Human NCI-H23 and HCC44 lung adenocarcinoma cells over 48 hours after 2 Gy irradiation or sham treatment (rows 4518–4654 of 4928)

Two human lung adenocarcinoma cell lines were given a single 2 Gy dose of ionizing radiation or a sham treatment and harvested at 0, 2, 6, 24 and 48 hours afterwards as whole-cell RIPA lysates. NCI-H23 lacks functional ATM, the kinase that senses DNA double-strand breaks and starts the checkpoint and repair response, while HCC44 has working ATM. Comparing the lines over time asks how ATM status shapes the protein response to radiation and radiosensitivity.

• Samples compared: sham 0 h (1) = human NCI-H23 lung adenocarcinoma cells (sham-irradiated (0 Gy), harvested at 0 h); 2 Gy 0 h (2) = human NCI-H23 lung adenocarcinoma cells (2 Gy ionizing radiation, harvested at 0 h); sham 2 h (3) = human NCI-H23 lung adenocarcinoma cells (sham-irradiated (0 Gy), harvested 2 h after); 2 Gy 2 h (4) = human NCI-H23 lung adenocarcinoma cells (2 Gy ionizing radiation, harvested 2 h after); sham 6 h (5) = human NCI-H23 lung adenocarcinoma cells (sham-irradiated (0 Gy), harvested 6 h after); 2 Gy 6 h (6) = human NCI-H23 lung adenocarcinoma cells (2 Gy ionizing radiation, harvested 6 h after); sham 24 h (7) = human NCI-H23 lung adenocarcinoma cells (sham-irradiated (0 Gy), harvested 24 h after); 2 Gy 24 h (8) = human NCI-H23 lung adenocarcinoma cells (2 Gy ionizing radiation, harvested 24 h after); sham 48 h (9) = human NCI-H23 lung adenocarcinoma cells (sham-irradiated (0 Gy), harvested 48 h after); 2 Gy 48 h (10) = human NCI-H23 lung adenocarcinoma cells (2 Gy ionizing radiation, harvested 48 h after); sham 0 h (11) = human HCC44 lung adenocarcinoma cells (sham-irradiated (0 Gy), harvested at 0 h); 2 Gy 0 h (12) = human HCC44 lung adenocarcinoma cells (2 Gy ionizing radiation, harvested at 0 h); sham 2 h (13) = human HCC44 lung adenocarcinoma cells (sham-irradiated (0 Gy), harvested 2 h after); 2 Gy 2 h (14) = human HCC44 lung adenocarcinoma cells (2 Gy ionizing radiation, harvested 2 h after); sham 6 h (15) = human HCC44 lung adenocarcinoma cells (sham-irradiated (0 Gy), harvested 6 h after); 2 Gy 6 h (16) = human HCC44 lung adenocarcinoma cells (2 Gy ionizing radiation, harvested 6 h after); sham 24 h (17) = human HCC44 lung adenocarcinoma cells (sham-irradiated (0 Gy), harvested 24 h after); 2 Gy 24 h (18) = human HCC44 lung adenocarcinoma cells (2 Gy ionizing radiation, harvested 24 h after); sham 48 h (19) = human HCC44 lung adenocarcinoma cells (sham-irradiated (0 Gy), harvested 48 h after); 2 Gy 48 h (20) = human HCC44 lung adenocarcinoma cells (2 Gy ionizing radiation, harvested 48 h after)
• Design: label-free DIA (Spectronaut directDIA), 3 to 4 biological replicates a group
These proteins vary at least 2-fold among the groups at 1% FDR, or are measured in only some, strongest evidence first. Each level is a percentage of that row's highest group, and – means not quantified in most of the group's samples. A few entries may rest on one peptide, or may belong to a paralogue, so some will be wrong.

Gene	sham 0 h (1)	2 Gy 0 h (2)	sham 2 h (3)	2 Gy 2 h (4)	sham 6 h (5)	2 Gy 6 h (6)	sham 24 h (7)	2 Gy 24 h (8)	sham 48 h (9)	2 Gy 48 h (10)	sham 0 h (11)	2 Gy 0 h (12)	sham 2 h (13)	2 Gy 2 h (14)	sham 6 h (15)	2 Gy 6 h (16)	sham 24 h (17)	2 Gy 24 h (18)	sham 48 h (19)	2 Gy 48 h (20)
DCUN1D1	45	47	50	61	50	51	54	59	70	62	61	60	79	74	74	70	100	77	89	92
SPCS1	73	75	73	77	61	46	52	43	46	48	92	93	94	96	100	89	82	87	60	82
WDR62	63	62	76	83	68	79	83	86	100	93	50	34	73	56	48	60	94	54	61	52
WNK2	–	37	–	34	–	50	44	62	93	100	–	–	–	33	–	–	–	–	–	–
TRMT61A	42	36	56	60	43	57	57	54	60	69	86	44	100	85	83	74	46	36	42	63
FTO	46	61	70	75	56	66	83	95	100	98	38	39	54	49	47	50	85	48	63	48
ADCY6	92	88	68	62	81	73	71	72	100	77	48	–	39	48	43	49	55	60	42	69
AKAP9	51	47	72	71	56	65	67	79	86	82	60	46	100	67	65	75	71	71	58	72
SLC38A9	75	100	57	70	65	65	59	54	42	47	90	87	81	83	81	78	82	95	95	82
APOL1	–	–	–	–	–	–	–	–	–	–	54	51	48	66	56	53	60	68	100	85
NEDD4	73	73	89	97	80	92	88	100	90	91	62	74	59	60	56	53	69	49	50	46
SEMA6B	72	76	73	65	100	66	93	95	98	93	–	–	–	31	40	–	36	35	82	90
PDSS2	100	97	68	75	90	78	75	78	81	69	53	48	61	66	53	60	60	66	67	77
ARB2A	65	58	64	68	60	75	87	78	100	88	43	41	54	57	48	42	45	50	45	43
DMXL1	57	67	68	67	62	79	74	84	100	99	47	49	61	71	74	51	53	47	44	59
METTL2B	83	77	80	96	92	74	92	100	74	89	48	67	62	62	60	53	52	44	52	49
NDUFA5	76	88	63	58	64	61	59	56	45	48	87	90	69	88	88	82	88	83	100	85
LRP12	46	30	–	35	43	52	33	40	–	49	100	90	83	65	69	60	64	69	80	84
EDF1	56	63	71	55	48	52	60	49	52	54	65	68	71	74	74	76	73	70	100	82
DDX52	100	55	63	55	58	51	70	61	58	50	45	53	40	38	44	40	38	49	33	41
ETFDH	87	80	55	60	72	64	64	67	80	66	54	55	49	55	49	49	57	57	78	100
SYS1	97	100	80	79	99	92	72	72	81	66	82	75	58	67	67	67	50	57	60	63
CNN2	85	99	98	94	95	100	78	74	70	70	55	67	50	70	57	53	56	45	63	48
STK35	66	67	43	58	50	42	42	42	60	42	89	100	87	73	82	80	50	56	38	39
MINPP1	63	64	52	60	62	51	53	47	53	50	73	75	71	69	70	72	70	78	100	84
ZFAND5	68	76	100	86	65	74	87	89	80	84	73	49	37	53	51	50	48	49	56	47
NENF	46	52	46	38	45	45	50	45	50	51	51	68	52	67	65	64	72	64	100	70
PTRH1	100	96	64	77	90	66	74	66	77	65	65	59	59	63	56	54	49	59	54	65
PGS1	71	65	48	58	64	52	54	58	65	57	88	85	76	71	70	75	70	82	75	100
FIZ1	55	52	54	54	54	45	37	44	48	39	98	40	89	100	91	97	90	93	78	94
GTF2E1	40	46	67	59	52	71	63	66	81	100	34	45	74	74	60	60	59	57	66	59
OXSR1	62	61	70	66	59	76	78	80	95	100	47	50	59	57	60	60	75	58	71	61
MAN1A1	47	–	–	–	–	–	–	–	72	–	100	–	79	76	81	63	57	67	42	64
KCNN3	72	95	94	74	99	78	81	55	65	55	92	100	73	68	73	69	40	87	33	49
HPS5	59	67	78	78	60	81	84	100	94	99	41	40	74	53	52	46	70	56	53	58
PNMA1	81	85	100	90	83	89	93	95	63	76	48	40	58	69	72	69	87	56	45	79
PARP2	58	47	53	66	55	52	55	58	64	53	74	73	100	82	83	83	75	87	63	80
RBBP5	100	63	66	52	56	58	60	56	53	50	53	48	42	49	53	41	51	53	49	46
NLGN1	38	52	49	34	69	93	80	97	100	76	–	–	–	–	–	–	–	–	–	–
MAT2A	65	62	99	95	82	98	89	100	76	87	56	65	66	53	61	57	82	39	49	38
RRAD	65	37	77	70	60	51	69	53	49	58	75	47	100	68	81	71	56	47	35	38
SRP68	77	75	89	95	84	92	92	100	98	87	52	62	75	56	54	54	77	52	53	50
TTC19	53	59	50	56	42	52	43	47	54	41	100	78	96	81	75	72	77	49	51	54
TMEM50B	44	53	64	34	42	52	51	49	61	63	61	89	67	78	86	79	78	95	100	90
GAPVD1	57	53	69	70	56	73	78	89	100	91	51	51	50	50	51	52	72	49	53	44
MNT	59	56	72	47	47	53	52	34	52	59	63	68	64	78	68	65	74	74	100	72
BORCS8	61	100	89	66	75	86	75	64	74	80	49	42	39	62	41	53	61	51	80	72
SSU72	57	59	74	86	64	88	83	100	85	85	39	45	68	57	54	57	85	48	82	75
ATAD3B	67	62	52	74	73	59	51	59	44	40	100	85	97	74	76	89	57	84	46	59
SUMO2	42	50	57	48	56	54	56	46	50	53	58	56	48	64	63	61	69	54	100	83
TMEM67	56	72	49	72	72	62	51	58	56	49	80	57	91	72	78	78	83	82	77	100
NFATC2IP	81	78	100	79	72	91	89	87	92	98	34	36	51	53	44	34	57	40	44	35
DES	39	45	96	63	58	64	63	59	67	95	35	46	100	66	53	72	46	61	56	46
NDUFB3	66	69	51	50	57	53	50	50	40	51	77	79	57	72	70	65	74	70	100	71
PLEKHF1	47	44	52	54	54	49	53	55	55	66	46	52	63	56	96	89	92	83	65	100
AP1G2	54	58	70	66	60	71	74	83	80	100	46	43	58	60	57	50	53	52	52	51
SLC45A1	78	92	43	61	50	49	49	55	95	100	–	–	–	–	–	–	–	–	–	–
CDC16	100	96	91	94	77	84	85	85	61	66	79	64	82	82	91	80	80	72	46	48
POLL	43	34	52	55	63	45	58	61	100	96	45	71	71	59	60	78	60	55	57	77
UBA2	53	51	71	83	56	76	84	97	100	95	54	52	48	45	51	46	87	47	59	39
HOOK3	59	68	88	66	64	80	78	79	81	100	51	48	54	57	59	55	62	49	68	47
PPP4R1	67	65	86	89	70	87	89	100	89	90	50	45	54	51	48	57	82	46	56	46
MKRN2	53	54	53	65	63	54	49	49	49	43	67	65	100	69	73	77	65	64	49	66
VDAC2	79	75	68	73	72	71	58	54	52	46	100	93	80	84	92	84	62	84	72	82
SLC47A1	34	55	37	42	53	53	51	72	100	90	–	–	–	–	–	–	–	–	–	–
ARPIN	64	82	71	77	74	86	74	90	100	83	49	50	49	58	43	53	64	55	68	82
SMS	62	58	78	86	68	86	86	95	100	92	51	51	50	46	48	50	82	47	58	48
SGSM2	74	62	56	63	61	54	60	57	–	50	93	89	79	82	75	75	87	–	100	98
ARGLU1	100	59	60	67	73	81	80	71	69	61	47	61	44	62	76	68	55	77	45	53
MBD2	84	62	46	34	36	38	49	41	48	38	100	85	60	69	85	68	66	98	73	63
MGST2	–	–	–	–	–	–	–	–	–	–	87	69	74	72	79	76	82	100	94	99
AKAP8L	54	49	84	86	63	77	89	88	100	91	49	38	74	56	65	57	94	55	67	58
RNF170	92	100	75	81	94	93	72	72	73	71	57	47	55	63	51	56	51	53	43	47
SMDT1	76	100	71	77	85	64	51	50	43	36	91	84	71	94	76	88	92	87	88	80
PEX26	77	100	65	67	73	85	70	72	72	62	55	34	61	75	58	63	58	65	70	67
BTAF1	60	59	85	66	65	88	93	98	94	100	48	42	72	61	52	60	79	56	81	75
VDAC1	89	83	71	76	79	74	60	55	56	47	100	96	82	85	91	85	70	89	74	88
SNX5	61	61	70	65	70	73	71	76	84	100	51	48	75	67	63	66	80	67	82	75
RBX1	89	74	97	93	92	95	89	97	86	100	46	52	60	63	66	60	73	48	64	39
RNF145	79	61	73	74	100	86	38	60	79	54	–	–	–	53	43	43	53	53	45	57
ZNF655	81	49	77	78	85	–	100	76	77	58	–	–	–	36	–	–	–	–	–	–
ITSN2	98	100	72	80	88	75	78	74	74	69	75	75	57	70	64	63	50	66	49	56
CPT1C	66	60	43	51	66	59	69	73	92	100	–	–	–	70	–	–	–	–	–	–
TIMM22	95	81	67	64	66	69	68	62	43	54	78	100	65	72	92	80	74	70	73	73
RIF1	100	79	60	55	73	48	92	61	84	44	65	57	37	48	46	36	43	61	42	44
MAX	100	63	84	50	58	59	53	39	35	37	51	55	53	61	56	53	47	56	53	45
CARD16	–	–	–	–	–	–	–	–	–	–	85	99	78	82	97	70	99	86	100	43
UBE3A	58	50	73	79	64	81	80	94	100	98	56	47	64	59	56	57	77	45	55	42
GOLGA3	60	60	87	69	69	84	73	78	84	95	47	53	80	78	74	74	73	68	100	84
SLC45A4	99	100	53	62	87	73	65	59	36	–	–	–	–	–	–	–	–	–	–	–
EIF5A2	–	–	–	–	–	–	43	–	–	–	88	71	100	77	82	97	89	98	96	69
TSEN34	66	63	89	92	81	88	86	100	87	95	52	51	66	68	58	61	71	50	57	49
SRCAP	100	65	41	62	59	41	72	46	54	36	77	99	44	47	70	49	51	64	46	39
CAPN2	44	46	51	69	42	59	55	63	69	64	81	81	81	70	83	79	100	75	68	64
PFDN6	64	81	96	80	71	69	85	95	96	100	50	45	44	52	57	47	69	39	65	45
HGF	63	60	45	53	59	51	58	50	49	56	100	91	98	51	61	59	34	47	49	48
RO60	41	42	53	66	49	63	62	75	100	90	59	59	80	70	78	60	89	59	88	68
ZNF687	100	92	70	71	75	65	75	62	93	44	55	56	49	56	60	43	45	59	42	48
REXO1	100	76	89	75	89	74	82	76	63	65	46	40	45	54	54	49	41	43	43	34
TMEM126B	71	79	52	64	66	50	54	60	62	65	84	94	86	91	81	87	78	78	90	100
GART	59	58	77	82	66	87	82	97	96	100	50	52	61	56	58	58	75	50	57	43
CASC3	56	55	69	51	61	47	54	43	39	43	79	71	92	77	100	80	81	75	72	62
RPL27	58	53	58	66	64	53	58	65	53	48	79	100	92	71	80	93	74	73	66	80
SLC25A30	100	77	57	70	81	67	66	72	53	66	45	49	50	57	53	48	43	53	43	60
NT5C2	38	33	37	50	35	46	41	46	44	45	43	38	61	45	48	53	100	48	70	57
DNAJC25	99	97	81	100	94	86	84	88	92	61	61	57	88	81	52	57	53	85	34	60
LZTR1	65	51	66	80	57	51	75	77	66	80	35	42	90	69	76	94	100	63	91	97
NR1D2	–	–	–	–	–	–	–	–	–	–	43	58	83	100	93	75	51	51	42	48
THUMPD1	45	46	79	66	52	68	65	81	81	100	46	34	56	55	54	46	76	36	54	34
TOM1L2	49	50	53	50	40	56	61	47	48	43	55	68	58	66	69	59	100	60	98	79
SAE1	55	53	79	81	57	79	82	91	100	97	47	47	52	47	52	51	81	48	59	40
KIF1C	75	73	88	92	83	87	90	87	98	100	53	60	68	70	63	62	56	65	49	55
UQCC4	50	57	40	32	41	42	35	35	43	42	100	68	55	75	66	73	74	91	83	84
PLD6	36	41	36	48	–	48	36	52	43	–	51	–	82	86	83	100	55	61	62	83
MRPL57	78	75	51	78	84	63	58	59	46	50	90	90	86	75	64	73	74	82	78	100
COX6B1	69	78	61	50	58	59	60	51	41	39	79	77	64	73	84	66	89	80	100	83
HK2	61	57	49	67	49	61	56	57	42	52	100	70	96	69	64	61	71	56	80	68
TOP1MT	100	73	79	82	82	76	78	83	79	75	77	66	68	65	67	70	54	66	43	56
COL4A6	62	56	43	53	44	57	58	65	75	59	67	67	80	69	72	91	79	76	89	100
APOL5	100	85	72	100	99	66	92	89	74	74	77	95	96	93	79	77	50	66	40	45
RAD23A	68	73	89	66	71	99	84	81	100	99	55	57	43	58	62	53	94	46	85	55
WDR76	100	77	93	90	92	88	71	76	57	43	62	63	64	65	60	64	53	66	39	54
FHIP1B	65	64	68	80	69	80	66	87	74	100	44	46	62	55	53	57	43	46	43	40
CCND2	60	55	73	75	44	69	71	100	44	77	–	–	–	–	–	–	–	–	–	–
CAPNS1	48	54	62	56	49	65	54	59	61	62	89	94	72	74	91	72	100	61	85	55
FRA10AC1	64	58	78	81	72	81	84	94	94	82	47	54	100	81	75	80	83	72	90	88
BLZF1	87	89	70	80	87	87	77	78	48	58	87	82	92	92	79	82	91	85	84	100
PIGT	65	65	50	61	66	57	54	57	62	52	87	85	76	70	75	75	69	83	77	100
ISCA2	82	100	80	62	74	71	76	71	63	63	43	48	37	51	48	41	51	53	88	57
PLRG1	100	52	49	48	49	43	60	49	40	35	73	81	58	60	76	57	70	87	65	61
CYB5A	56	72	54	54	47	55	45	40	46	43	59	56	47	54	45	48	67	59	100	95
WDR7	75	86	88	97	89	93	85	100	99	89	54	48	78	66	50	64	57	55	43	55
URI1	47	58	86	54	53	80	73	72	77	100	48	50	58	59	58	63	72	51	95	64
FZD6	58	51	48	47	53	50	48	46	54	56	77	87	52	55	72	69	64	77	100	93
HOOK1	45	53	53	61	50	67	65	79	99	100	–	–	64	77	–	–	–	–	–	–
NGRN	82	93	88	65	85	73	81	55	48	57	99	93	80	91	96	87	75	92	100	92
PRMT3	56	57	69	82	67	82	82	99	100	92	52	53	59	52	48	58	80	47	59	47